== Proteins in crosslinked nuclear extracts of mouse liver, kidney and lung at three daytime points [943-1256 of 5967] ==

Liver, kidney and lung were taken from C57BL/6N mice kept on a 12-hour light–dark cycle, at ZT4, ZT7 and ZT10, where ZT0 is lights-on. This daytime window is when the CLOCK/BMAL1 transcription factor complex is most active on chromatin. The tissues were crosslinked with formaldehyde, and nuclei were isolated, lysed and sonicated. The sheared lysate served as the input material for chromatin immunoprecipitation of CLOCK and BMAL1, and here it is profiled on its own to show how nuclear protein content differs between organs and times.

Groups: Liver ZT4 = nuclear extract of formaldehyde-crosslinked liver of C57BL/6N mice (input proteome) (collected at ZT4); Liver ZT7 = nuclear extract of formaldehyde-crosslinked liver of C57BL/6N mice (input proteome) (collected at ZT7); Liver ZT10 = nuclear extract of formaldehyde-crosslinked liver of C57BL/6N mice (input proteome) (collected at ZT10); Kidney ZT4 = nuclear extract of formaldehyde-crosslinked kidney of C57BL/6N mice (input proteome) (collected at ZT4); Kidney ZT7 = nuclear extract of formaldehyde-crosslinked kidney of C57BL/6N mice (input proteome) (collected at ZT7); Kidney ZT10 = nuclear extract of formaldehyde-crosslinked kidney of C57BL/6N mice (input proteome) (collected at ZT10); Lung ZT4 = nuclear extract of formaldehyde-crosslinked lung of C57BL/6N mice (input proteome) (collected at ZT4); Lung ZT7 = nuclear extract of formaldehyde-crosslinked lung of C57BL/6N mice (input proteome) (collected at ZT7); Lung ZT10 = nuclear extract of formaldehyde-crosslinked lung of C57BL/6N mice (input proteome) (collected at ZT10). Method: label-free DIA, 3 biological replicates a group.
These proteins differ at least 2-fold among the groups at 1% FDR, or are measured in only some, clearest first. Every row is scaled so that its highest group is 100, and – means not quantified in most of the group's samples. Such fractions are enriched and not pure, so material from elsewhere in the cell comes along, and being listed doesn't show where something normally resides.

symbol	description	Liver ZT4	Liver ZT7	Liver ZT10	Kidney ZT4	Kidney ZT7	Kidney ZT10	Lung ZT4	Lung ZT7	Lung ZT10
Stom	Stomatin	14	22	25	13	11	9	80	100	94
Tgm2	Protein-glutamine gamma-glutamyltransferase 2	16	15	22	12	14	23	81	100	87
Ech1	Delta(3,5)-Delta(2,4)-dienoyl-CoA isomerase, mitochondrial	71	33	59	100	78	71	18	19	12
Pglyrp1	Peptidoglycan recognition protein 1	–	–	–	11	7	4	91	100	20
Prox1	Prospero homeobox protein 1	99	100	62	7	3	–	–	–	–
Gstk1	Glutathione S-transferase kappa 1	64	37	100	41	44	30	18	21	12
Gstt1	Glutathione S-transferase theta-1	78	69	100	29	27	26	15	18	13
Fnbp1l	Formin-binding protein 1-like	10	20	10	50	48	31	77	83	100
Nudt8	Mitochondrial coenzyme A diphosphatase NUDT8	49	50	63	96	100	58	11	14	–
Coro1c	Coronin-1C	16	15	16	11	16	21	79	100	90
Rala	Ras-related protein Ral-A	11	11	13	55	35	37	100	88	86
Ugt2b36	UDP-glucuronosyltransferase	66	57	100	–	10	2	–	–	–
Myct1	Myc target protein 1	–	–	–	10	8	9	76	94	100
Mrps25	Small ribosomal subunit protein mS25	50	37	44	100	50	57	14	10	12
Dusp14	Dual specificity protein phosphatase 14	–	–	–	–	6	13	67	70	100
Afap1l1	Actin filament-associated protein 1-like 1	–	–	–	17	14	7	78	77	100
Pgm2	Phosphopentomutase	5	7	13	11	15	32	70	100	52
Stat2	Signal transducer and activator of transcription 2	77	100	88	14	13	23	37	39	38
Nceh1	Neutral cholesterol ester hydrolase 1	7	12	11	25	26	100	19	22	17
Jup	Junction plakoglobin	22	24	25	10	12	10	67	66	100
Ifi35	Interferon-induced 35 kDa protein homolog	100	95	74	17	18	8	54	70	45
Upb1	Beta-ureidopropionase	58	38	100	7	10	10	–	–	–
Mmut	Methylmalonyl-CoA mutase, mitochondrial	78	37	100	44	60	65	13	16	14
Arfip2	Arfaptin-2	–	–	11	86	72	100	45	44	32
Col1a1	Collagen alpha-1(I) chain	2	2	7	14	13	5	35	3	100
Cbr1	Carbonyl reductase [NADPH] 1	36	24	45	100	20	86	17	17	11
Slc25a24	Mitochondrial adenyl nucleotide antiporter SLC25A24	–	–	8	20	13	13	87	100	100
Ivd	Isovaleryl-CoA dehydrogenase, mitochondrial	44	15	60	76	71	100	16	22	14
Scamp2	Secretory carrier-associated membrane protein 2	4	–	6	41	49	100	29	46	37
Hsd3b6	3 beta-hydroxysteroid dehydrogenase/Delta 5-->4-isomerase type 6	100	60	60	16	12	54	–	7	–
Synpo	Synaptopodin	16	14	10	80	100	38	59	65	86
Pea15	Astrocytic phosphoprotein PEA-15	9	5	9	49	30	13	72	100	41
Rilpl1	RILP-like protein 1	13	10	–	70	56	41	88	100	78
Htatip2	Protein HTATIP2	89	66	100	48	44	40	19	21	14
Magi1	Membrane-associated guanylate kinase, WW and PDZ domain-containing protein 1	48	40	34	16	25	16	72	68	100
Gch1	GTP cyclohydrolase 1	62	96	100	–	–	–	2	6	–
Eml1	Echinoderm microtubule-associated protein-like 1	30	–	11	11	13	18	95	94	100
Slirp	SRA stem-loop-interacting RNA-binding protein, mitochondrial	40	31	30	100	60	40	9	10	7
Tst	Thiosulfate sulfurtransferase	63	24	100	18	19	22	16	29	12
S100a4	Protein S100-A4	8	7	9	37	40	22	95	100	71
Mme	Neprilysin	3	2	2	21	13	29	82	100	59
Cap1	Adenylyl cyclase-associated protein 1	8	7	13	12	15	14	87	100	83
Msrb1	Methionine-R-sulfoxide reductase B1	100	74	93	51	46	24	18	18	8
Isg15	Ubiquitin-like protein ISG15	40	32	45	33	26	12	83	100	79
Ptprc	Receptor-type tyrosine-protein phosphatase C	20	22	28	10	8	19	100	92	85
Hpcal1	Hippocalcin-like protein 1	15	15	12	42	28	34	84	100	70
Tufm	Elongation factor Tu, mitochondrial	61	50	68	76	90	100	22	23	16
Myl6	Myosin light polypeptide 6	17	15	9	37	30	12	93	100	87
Uqcr10	Cytochrome b-c1 complex subunit 9	56	15	47	81	51	100	23	23	12
Map3k20	Mitogen-activated protein kinase kinase kinase 20	16	20	21	6	10	27	100	78	53
Reep5	Receptor expression-enhancing protein 5	8	7	16	30	40	41	100	99	69
Cpeb2	Cytoplasmic polyadenylation element-binding protein 2	67	100	68	44	44	37	17	14	17
Cd34	Hematopoietic progenitor cell antigen CD34	–	–	–	13	9	9	80	100	71
Larp1b	La ribonucleoprotein 1B	90	100	59	42	37	12	6	8	12
Mab21l4	Protein mab-21-like 4	–	–	–	13	9	14	91	100	95
Sult1b1	Sulfotransferase 1B1	54	63	100	10	6	6	–	–	–
Pik3ap1	Phosphoinositide 3-kinase adapter protein 1	100	89	85	–	–	–	20	18	13
Peak1	Inactive tyrosine-protein kinase PEAK1	21	25	19	18	21	15	68	65	100
Saa1	Serum amyloid A-1 protein	–	–	–	100	2	1	16	2	–
Sytl4	Synaptotagmin-like protein 4	–	–	–	13	7	20	54	67	100
Fbn2	Fibrillin-2	–	–	2	–	–	–	89	53	100
Hibch	3-hydroxyisobutyryl-CoA hydrolase, mitochondrial	78	50	100	68	61	67	21	26	16
Sort1	Sortilin	–	–	–	26	11	13	92	100	74
Akr1c14	3-alpha-hydroxysteroid dehydrogenase type 1	57	54	100	15	22	22	14	16	11
Add3	Gamma-adducin	23	18	19	76	94	89	99	79	100
Shroom3	Protein Shroom3	9	10	11	22	27	18	77	70	100
Palm	Paralemmin-1	–	–	5	69	54	33	85	96	100
Pls3	Plastin-3	13	13	25	26	30	23	74	100	65
Mterf2	Transcription termination factor 2, mitochondrial	29	24	34	81	84	100	27	15	22
Vdac1	Non-selective voltage-gated ion channel VDAC1	40	11	33	72	70	100	30	36	26
Cox6c	Cytochrome c oxidase subunit 6C	54	14	45	69	45	100	17	19	14
Mxra7	Matrix-remodeling-associated protein 7	8	9	–	24	17	13	75	100	80
Hadh	Hydroxyacyl-coenzyme A dehydrogenase, mitochondrial	73	34	100	81	66	81	18	24	15
Pycr2	Pyrroline-5-carboxylate reductase 2	20	13	19	39	29	58	94	100	78
Pxmp2	Peroxisomal membrane protein 2	64	33	100	28	35	39	3	–	–
Hspd1	60 kDa heat shock protein, mitochondrial	88	32	89	100	86	65	20	22	15
H2-Aa	H-2 class II histocompatibility antigen, A-B alpha chain	–	9	–	26	25	15	100	96	65
Sipa1	Signal-induced proliferation-associated protein 1	19	16	23	16	13	18	81	79	100
Crk	Adapter molecule crk	10	12	16	47	40	33	56	100	47
Dab2ip	Disabled homolog 2-interacting protein	17	15	13	24	22	18	71	72	100
Pdlim1	PDZ and LIM domain protein 1	36	51	33	20	12	7	96	100	78
Pgk1	Phosphoglycerate kinase 1	48	48	87	94	100	89	29	36	18
Pdzd2	PDZ domain containing 2	–	–	–	11	13	14	72	73	100
Gstt3	Glutathione S-transferase theta-3	72	41	100	31	34	33	13	12	9
Lcn2	Neutrophil gelatinase-associated lipocalin	–	4	–	15	10	–	39	100	19
Pkp2	Plakophilin-2	96	100	73	16	20	15	41	31	48
Efemp2	EGF-containing fibulin-like extracellular matrix protein 2	–	–	–	13	9	7	80	78	100
Hbb-bs	Beta-globin	11	11	12	63	46	15	98	100	61
Macroh2a2	Core histone macro-H2A.2	13	14	8	32	47	42	52	46	100
Mgp	Matrix Gla protein	–	–	–	16	14	5	91	80	100
Tns2	Tensin-2	17	20	18	18	26	17	68	55	100
Serpina1c	Alpha-1-antitrypsin 1-3	13	19	13	43	27	7	75	100	51
Nfs1	Cysteine desulfurase	52	34	59	94	100	82	18	23	17
Dcps	m7GpppX diphosphatase	15	16	21	35	45	28	73	100	43
Ptprg	Receptor-type tyrosine-protein phosphatase gamma	15	12	12	30	26	35	77	96	100
Hsd17b7	3-keto-steroid reductase/17-beta-hydroxysteroid dehydrogenase 7	59	45	100	13	8	15	6	9	15
Tns3	Tensin-3	18	17	18	19	23	20	76	74	100
Abracl	Costars family protein ABRACL	8	10	9	66	55	17	90	100	37
Cbr4	3-oxoacyl-[acyl-carrier-protein] reductase	74	90	100	55	43	86	12	12	9
Fkbp7	Peptidyl-prolyl cis-trans isomerase FKBP7	–	5	–	33	16	6	100	85	45
Pkp4	Plakophilin-4	20	23	16	63	100	60	29	25	40
Slc25a13	Electrogenic aspartate/glutamate antiporter SLC25A13, mitochondrial	57	29	100	13	20	44	7	6	4
Map3k3	Mitogen-activated protein kinase kinase kinase 3	22	11	18	27	28	40	96	100	90
Aldh3b1	Aldehyde dehydrogenase family 3 member B1	–	–	–	–	6	7	95	99	100
Pgrmc1	Membrane-associated progesterone receptor component 1	100	41	69	15	9	9	15	18	12
Pals1	Protein PALS1	17	24	15	48	48	33	89	91	100
Sema4d	Semaphorin-4D	–	–	–	46	56	100	5	9	–
Magix	PDZ domain-containing protein MAGIX	86	100	48	31	27	16	13	12	14
Fasn	Fatty acid synthase	48	49	100	7	6	12	16	15	14
Anks4b	Ankyrin repeat and SAM domain-containing protein 4B	12	11	15	91	100	67	–	–	–
Anxa8	Annexin A8	–	–	–	–	6	–	79	100	53
Slc25a17	Peroxisomal membrane protein PMP34	16	41	21	41	53	100	12	15	8
Tmem135	Transmembrane protein 135	54	42	100	21	36	69	6	5	5
Uqcrc2	Cytochrome b-c1 complex subunit 2, mitochondrial	50	13	61	59	55	100	24	34	17
Lrpap1	Alpha-2-macroglobulin receptor-associated protein	16	13	10	100	60	64	11	13	8
Rusc2	AP-4 complex accessory subunit RUSC2	–	11	19	–	4	3	75	76	100
Tspan8	Tetraspanin-8	–	–	–	10	13	–	100	97	69
Soat1	Sterol O-acyltransferase 1	5	10	–	10	11	38	86	84	100
Sypl1	Synaptophysin-like protein 1	8	–	12	63	49	71	99	100	56
Myl9	Myosin regulatory light polypeptide 9	12	19	10	41	36	11	78	89	100
Pyhin1	Pyrin and HIN domain-containing protein 1	21	23	16	18	21	11	70	58	100
Myo1g	Unconventional myosin-Ig	13	14	12	9	11	11	99	100	94
Uqcrfs1	Cytochrome b-c1 complex subunit Rieske, mitochondrial	50	20	55	91	66	100	23	21	16
Arap3	Arf-GAP with Rho-GAP domain, ANK repeat and PH domain-containing protein 3	7	13	11	5	8	13	70	63	100
Plekho2	Pleckstrin homology domain-containing family O member 2	17	15	20	12	14	14	83	100	86
Mical1	[F-actin]-monooxygenase MICAL1	–	–	7	8	12	31	80	76	100
Trip6	Thyroid receptor-interacting protein 6	16	26	16	80	90	61	73	78	100
Tcp11l1	T-complex protein 11-like protein 1	–	9	13	49	55	53	100	89	78
Rpl17	Large ribosomal subunit protein uL22	81	100	76	37	35	27	18	16	23
Capns1	Calpain small subunit 1	12	14	17	37	41	21	84	100	62
Dpys	Dihydropyrimidinase	33	21	100	6	5	4	–	–	–
Serpina6	Corticosteroid-binding globulin	14	9	16	36	14	8	64	100	57
Slc39a4	Zinc transporter ZIP4	14	7	12	–	–	–	86	100	68
Dync1li2	Cytoplasmic dynein 1 light intermediate chain 2	14	20	25	23	27	41	92	89	100
Gas2	Growth arrest-specific protein 2	13	15	15	72	100	62	–	–	–
Cyth3	Cytohesin-3	–	8	–	13	15	16	83	81	100
Coq5	2-methoxy-6-polyprenyl-1,4-benzoquinol methylase, mitochondrial	56	36	47	100	63	94	14	10	11
Poldip2	Polymerase delta-interacting protein 2	89	69	100	77	63	91	20	28	19
Pak2	Serine/threonine-protein kinase PAK 2	13	17	18	46	42	24	87	100	61
Rbm47	RNA-binding protein 47	25	57	45	43	59	100	7	7	8
Atp11c	Phospholipid-transporting ATPase 11C	49	86	100	5	5	10	7	9	9
Atp2b1	Plasma membrane calcium-transporting ATPase 1	10	10	15	17	17	35	90	100	97
Serhl	Serine hydrolase-like protein	35	28	41	82	81	100	15	15	15
Atpaf1	ATP synthase mitochondrial F1 complex assembly factor 1	19	17	31	83	87	100	21	22	15
Gsdmd	Gasdermin-D	56	65	100	14	14	10	75	72	40
Oxnad1	Oxidoreductase NAD-binding domain-containing protein 1	39	35	55	50	47	100	10	9	7
Rp2	Protein XRP2	20	12	30	25	21	27	97	84	100
Ptpn12	Tyrosine-protein phosphatase non-receptor type 12	23	28	31	17	19	21	80	91	100
Vdac2	Non-selective voltage-gated ion channel VDAC2	41	14	29	51	53	100	68	76	73
P33monox	Putative monooxygenase p33MONOX	4	8	6	100	70	60	25	25	14
Suox	Sulfite oxidase, mitochondrial	99	53	100	63	57	66	17	23	14
Ccdc90b	Coiled-coil domain-containing protein 90B, mitochondrial	25	10	22	100	56	60	41	44	37
Mvk	Mevalonate kinase	77	90	100	15	22	16	24	28	18
Cnp	2',3'-cyclic-nucleotide 3'-phosphodiesterase	26	32	37	12	13	22	100	90	95
Ndufa7	NADH dehydrogenase [ubiquinone] 1 alpha subcomplex subunit 7	45	9	45	100	54	75	18	17	12
Itgb2	Integrin beta-2	15	8	12	20	13	28	92	100	68
Zc3hav1	Zinc finger CCCH-type antiviral protein 1	71	100	82	17	18	21	56	56	69
Fut8	Alpha-(1,6)-fucosyltransferase	10	12	10	87	71	100	49	52	42
Pex26	Peroxisome assembly protein 26	100	97	98	79	83	57	11	11	13
Mrpl9	Large ribosomal subunit protein bL9m	72	36	65	100	60	67	18	16	16
Fam171a1	Family with sequence similarity 171, member A1	11	12	–	21	21	16	65	62	100
Ehbp1l1	EH domain-binding protein 1-like protein 1	20	14	25	27	26	33	100	97	99
Hmgn3	High mobility group nucleosome-binding domain-containing protein 3	8	7	–	100	86	65	43	57	50
Hibadh	3-hydroxyisobutyrate dehydrogenase, mitochondrial	75	36	74	100	93	79	22	24	14
Ncoa4	Nuclear receptor coactivator 4	70	88	100	21	19	25	10	12	17
Impdh1	Inosine-5'-monophosphate dehydrogenase 1	–	–	–	–	7	5	78	100	91
Adgrf5	Adhesion G protein-coupled receptor F5	7	5	5	16	12	8	87	100	69
Svil	Supervillin	38	35	26	25	27	17	81	66	100
Plcb4	1-phosphatidylinositol 4,5-bisphosphate phosphodiesterase	–	–	–	12	13	25	87	100	89
Nucb2	Nucleobindin-2	11	10	10	70	55	29	99	100	59
Aadac	Arylacetamide deacetylase	77	57	100	8	7	21	–	–	–
Caskin2	Caskin-2	16	16	18	26	27	21	75	68	100
Mrpl39	Large ribosomal subunit protein mL39	89	52	73	100	63	82	20	19	17
Nat2	Arylamine N-acetyltransferase 2	76	95	100	34	41	25	20	18	16
Apoo	MICOS complex subunit Mic26	37	13	37	100	58	81	21	22	16
Dnaja3	DnaJ homolog subfamily A member 3, mitochondrial	75	56	66	100	62	49	18	16	13
H2-K1	H-2 class I histocompatibility antigen, K-B alpha chain	55	42	57	24	19	11	93	100	75
Adgre5	Adhesion G protein-coupled receptor E5	20	–	–	13	8	–	89	100	72
Pcdh12	Protocadherin-12	19	13	15	19	25	15	86	89	100
Ndufs2	NADH dehydrogenase [ubiquinone] iron-sulfur protein 2, mitochondrial	35	10	53	61	54	100	23	24	19
Anpep	Aminopeptidase N	18	19	16	79	96	100	31	33	17
Repin1	DNA-binding protein REPIN1	88	100	68	31	37	46	9	24	–
Lzts3	Leucine zipper putative tumor suppressor 3	13	26	20	35	46	27	85	100	100
Stmn1	Stathmin	9	8	18	36	33	28	85	100	59
Mtarc2	Mitochondrial amidoxime reducing component 2	60	43	100	18	25	42	7	8	8
Adam10	Disintegrin and metalloproteinase domain-containing protein 10	22	16	13	63	40	46	74	100	66
Ikbip	Inhibitor of nuclear factor kappa-B kinase-interacting protein	13	25	–	57	38	28	83	98	100
Pdhb	Pyruvate dehydrogenase E1 component subunit beta, mitochondrial	30	18	39	100	78	87	41	40	32
Stk24	Serine/threonine-protein kinase 24	18	14	18	36	39	34	85	100	93
Hspa12a	Heat shock 70 kDa protein 12A	11	15	12	74	99	100	79	79	86
Pgs1	CDP-diacylglycerol--glycerol-3-phosphate 3-phosphatidyltransferase, mitochondrial	9	13	15	16	16	29	78	100	97
Tapbp	Tapasin	52	39	54	17	13	20	100	97	82
Mrpl28	Large ribosomal subunit protein bL28m	63	36	63	100	58	100	19	16	21
Gstm4	Glutathione S-transferase Mu 4	48	35	100	21	17	16	16	21	10
Syne2	Nesprin-2	31	25	19	84	97	84	75	72	100
Rac1	Ras-related C3 botulinum toxin substrate 1	20	18	23	41	28	49	100	97	73
Acsl1	Long-chain-fatty-acid--CoA ligase 1	47	34	100	9	7	31	4	4	5
Tnnt2	Troponin T, cardiac muscle	2	–	–	–	–	–	100	23	46
Sdhc	Succinate dehydrogenase cytochrome b560 subunit, mitochondrial	20	21	41	31	28	100	7	14	7
Ssr1	Translocon-associated protein subunit alpha	100	87	47	27	19	9	14	16	16
Gm17949	Predicted gene, 17949	63	40	80	69	56	33	9	9	100
Gsto1	Glutathione S-transferase omega-1	19	13	23	15	11	12	50	100	28
Lgalsl	Galectin-related protein	14	9	17	28	17	14	69	100	43
Slc22a26	Isoform of Q91WJ2, Solute carrier family 22 (organic cation transporter), member 26	76	50	100	15	4	16	–	–	–
Actr10	Actin-related protein 10	17	29	23	29	36	56	75	100	70
Ndufa5	NADH dehydrogenase [ubiquinone] 1 alpha subcomplex subunit 5	43	13	41	79	56	100	19	18	12
Rpl36	Large ribosomal subunit protein eL36	46	100	63	33	32	30	13	12	17
Idh3b	Isocitrate dehydrogenase	20	20	21	98	63	100	24	27	18
Raph1	Ras association (RalGDS/AF-6) and pleckstrin homology domains 1	79	88	71	22	19	18	85	94	100
Amdhd2	N-acetylglucosamine-6-phosphate deacetylase	17	13	29	59	63	100	49	63	44
Nutf2	Nuclear transport factor 2	10	9	11	69	64	20	78	100	33
Echdc1	Ethylmalonyl-CoA decarboxylase	53	56	100	35	37	71	20	25	9
Ube2o	(E3-independent) E2 ubiquitin-conjugating enzyme UBE2O	15	17	21	19	21	25	88	100	86
Eml2	Echinoderm microtubule-associated protein-like 2	10	11	22	20	20	60	69	100	71
Mrpl33	Large ribosomal subunit protein bL33m	51	28	49	100	43	71	15	12	–
Hsdl2	Hydroxysteroid dehydrogenase-like protein 2	86	56	100	83	72	85	20	16	14
Oplah	5-oxoprolinase	63	55	100	37	52	90	15	14	10
Pag1	Phosphoprotein associated with glycosphingolipid-enriched microdomains 1	–	–	–	10	6	–	100	100	97
Gnb2	Guanine nucleotide-binding protein G(I)/G(S)/G(T) subunit beta-2	13	18	23	35	29	59	88	92	100
Mogs	Mannosyl-oligosaccharide glucosidase	83	100	83	11	14	20	18	16	21
Etfb	Electron transfer flavoprotein subunit beta	64	20	100	52	59	69	20	26	15
Mrps18b	Small ribosomal subunit protein mS40	57	35	66	100	71	53	16	15	11
Carmil1	F-actin-uncapping protein LRRC16A	12	9	6	22	27	41	78	74	100
Cyria	CYFIP-related Rac1 interactor A	–	15	13	19	18	22	100	95	87
Ugp2	UTP--glucose-1-phosphate uridylyltransferase	63	48	100	24	23	21	20	19	11
Cox7b	Cytochrome c oxidase subunit 7B, mitochondrial	23	13	41	38	38	100	12	14	10
Dhrs7	Dehydrogenase/reductase SDR family member 7	66	39	100	8	7	20	74	78	87
Serpina1e	Alpha-1-antitrypsin 1-5	–	60	4	32	59	5	80	100	10
Ttc36	Tetratricopeptide repeat protein 36	87	44	100	15	12	9	–	–	–
Obp1a	Odorant-binding protein 1a	4	–	–	100	8	7	–	–	–
Sdc1	Syndecan-1	100	39	51	7	6	–	25	19	23
Mrps31	Small ribosomal subunit protein mS31	60	42	43	100	68	43	12	11	9
Sh3tc1	SH3 domain and tetratricopeptide repeats 1	–	9	–	50	52	100	26	24	39
Mtx1	Metaxin-1	73	36	76	80	60	100	28	29	18
Evpl	Envoplakin	11	8	42	16	17	15	77	60	100
Mrps28	Small ribosomal subunit protein bS1m	57	38	50	100	58	55	14	14	13
Pfn1	Profilin-1	17	17	27	21	22	22	71	100	45
Dbn1	Drebrin	16	19	16	86	100	61	81	76	68
Septin7	Septin-7	17	19	23	15	18	24	77	72	100
Ptk7	Inactive tyrosine-protein kinase 7	–	9	–	17	9	7	85	98	100
Sntb2	Beta-2-syntrophin	9	9	10	29	43	37	66	65	100
Ndufb4	NADH dehydrogenase [ubiquinone] 1 beta subcomplex subunit 4	46	11	37	100	52	67	20	28	18
Arhgef17	Rho guanine nucleotide exchange factor 17	14	7	–	23	26	20	63	65	100
Snx8	Sorting nexin-8	15	22	19	59	62	100	18	15	20
Pcdh1	Isoform of Q8CFX3, Protocadherin 1	42	36	28	29	29	10	94	100	96
Ablim3	Actin-binding LIM protein 3	35	58	35	8	6	–	77	68	100
Prdx1	Peroxiredoxin-1	85	52	100	52	53	31	21	25	15
1600014C10Rik	Isoform of Q8WUR0, RIKEN cDNA 1600014C10 gene	82	100	95	14	18	11	10	13	–
Nubpl	Iron-sulfur cluster transfer protein NUBPL	52	47	35	100	73	60	14	16	13
Crip1	Cysteine-rich protein 1	9	14	9	36	23	16	100	89	70
Mrpl30	Large ribosomal subunit protein uL30m	57	29	41	100	57	43	12	15	13
Aldh2	Aldehyde dehydrogenase, mitochondrial	90	42	100	16	17	20	34	45	31
Acap2	Arf-GAP with coiled-coil, ANK repeat and PH domain-containing protein 2	18	22	26	23	22	42	97	96	100
Ndufa8	NADH dehydrogenase [ubiquinone] 1 alpha subcomplex subunit 8	48	10	38	100	61	81	21	21	11
Mrpl11	Large ribosomal subunit protein uL11m	73	47	89	100	72	98	21	22	17
Fdx1	Adrenodoxin, mitochondrial	100	55	85	46	36	22	14	15	9
Ndufa2	NADH dehydrogenase [ubiquinone] 1 alpha subcomplex subunit 2	55	12	47	100	53	88	23	22	15
Syne1	Nesprin-1	38	31	25	16	23	22	70	65	100
Prodh2	Hydroxyproline dehydrogenase	71	28	100	9	5	29	–	–	–
Dsp	Desmoplakin	100	99	99	12	12	13	44	30	62
Stx12	Syntaxin-12	17	15	21	37	31	23	93	100	79
Hspb8	Heat shock protein beta-8	87	100	64	9	8	–	41	42	37
Ppm1f	Protein phosphatase 1F	20	29	31	24	25	30	100	99	66
Pygm	Glycogen phosphorylase, muscle form	8	9	32	6	8	21	100	31	42
Dhrs1	Dehydrogenase/reductase SDR family member 1	66	40	100	21	17	27	13	17	14
Gulp1	PTB domain-containing engulfment adapter protein 1	–	–	–	17	24	19	100	91	96
Rnf149	E3 ubiquitin-protein ligase RNF149	83	95	100	50	50	31	13	12	–
Tmem9b	Transmembrane protein 9B	23	16	20	100	58	64	33	37	27
Mrps23	Small ribosomal subunit protein mS23	85	42	57	100	67	56	16	14	19
Cd74	H-2 class II histocompatibility antigen gamma chain	10	10	13	30	17	15	53	100	50
P3h1	Prolyl 3-hydroxylase 1	16	15	13	37	29	38	80	100	77
Fkbp11	Peptidyl-prolyl cis-trans isomerase FKBP11	88	98	100	17	21	13	32	38	31
Gphn	Gephyrin	77	56	100	52	59	51	22	21	17
Ca5b	Carbonic anhydrase 5B, mitochondrial	4	–	6	51	25	100	–	9	5
Trap1	Heat shock protein 75 kDa, mitochondrial	68	33	100	69	80	91	15	17	13
Map7d1	MAP7 domain-containing protein 1	22	29	22	21	21	15	85	91	100
Daam1	Disheveled-associated activator of morphogenesis 1	29	32	28	16	16	21	86	79	100
Sqle	Squalene monooxygenase	63	72	100	7	10	29	10	6	5
Ndufb9	NADH dehydrogenase [ubiquinone] 1 beta subcomplex subunit 9	42	12	43	100	72	100	21	22	18
Pmpcb	Mitochondrial-processing peptidase subunit beta	79	62	100	61	63	79	23	28	17
Cntnap4	Contactin-associated protein-like 4	100	94	46	24	36	44	16	11	16
Ckap4	Cytoskeleton-associated protein 4	19	26	9	40	29	16	88	95	100
Vsir	V-type immunoglobulin domain-containing suppressor of T-cell activation	–	–	–	14	9	7	83	100	55
Bmx	Cytoplasmic tyrosine-protein kinase BMX	–	–	100	–	–	–	–	–	2
F2	Prothrombin	30	26	27	25	14	11	80	100	50
Dap3	Small ribosomal subunit protein mS29	56	46	78	64	57	100	18	18	17
Rmdn1	Regulator of microtubule dynamics protein 1	100	49	90	62	58	63	19	20	16
Ndufv3	Isoform of Q8BK30, NADH dehydrogenase [ubiquinone] flavoprotein 3, mitochondrial	35	8	26	100	53	53	30	34	24
Aspa	Aspartoacylase	13	–	19	89	89	100	–	7	–
Sigirr	Single Ig IL-1-related receptor	31	16	25	100	99	88	20	17	21
Rtn4	Reticulon-4	15	16	21	19	19	31	74	100	74
Sp110	Sp110 nuclear body protein	36	27	23	13	26	19	77	52	100
Lamtor3	Ragulator complex protein LAMTOR3	23	16	37	100	61	66	59	61	45
Pycr3	Pyrroline-5-carboxylate reductase 3	47	60	70	79	62	100	24	28	19
Fkbp1a	Peptidyl-prolyl cis-trans isomerase FKBP1A	8	9	11	52	42	14	86	100	40
Nptn	Neuroplastin	14	15	13	57	39	29	92	100	77
Maoa	Amine oxidase [flavin-containing] A	15	5	28	7	9	23	88	92	100
Xdh	Xanthine dehydrogenase/oxidase	34	33	100	8	6	15	64	74	74
Bicd2	Protein bicaudal D homolog 2	17	28	20	31	31	25	90	86	100
Myo1d	Unconventional myosin-Id	8	13	11	21	21	42	74	78	100
Coa7	Cytochrome c oxidase assembly factor 7	49	36	42	100	63	41	17	12	10
Arg2	Arginase-2, mitochondrial	–	–	–	47	7	100	8	18	10
Mrps26	Small ribosomal subunit protein mS26	53	38	44	100	45	52	12	12	10
Esyt2	Extended synaptotagmin-2	22	18	24	13	13	19	87	89	100
Aprt	Adenine phosphoribosyltransferase	14	15	22	100	92	64	59	86	25
Lyrm4	LYR motif-containing protein 4	33	23	27	100	75	60	12	16	12
Pros1	Vitamin K-dependent protein S	28	21	15	–	–	8	66	98	100
Idh3a	Isocitrate dehydrogenase [NAD] subunit alpha, mitochondrial	21	14	24	100	90	87	33	36	23
Pgm1	Phosphoglucomutase-1	54	39	100	36	40	28	25	24	14
Bnip3	BCL2/adenovirus E1B 19 kDa protein-interacting protein 3	100	44	70	71	43	53	13	11	10
Olfml3	Olfactomedin-like protein 3	–	–	–	17	15	14	84	99	100
Tcn2	Transcobalamin-2	–	7	–	100	50	62	17	17	18
Iba57	Iron-sulfur cluster assembly factor IBA57, mitochondrial	43	28	52	57	70	100	21	25	12
Pid1	PTB-containing, cubilin and LRP1-interacting protein	68	100	93	14	19	10	51	57	72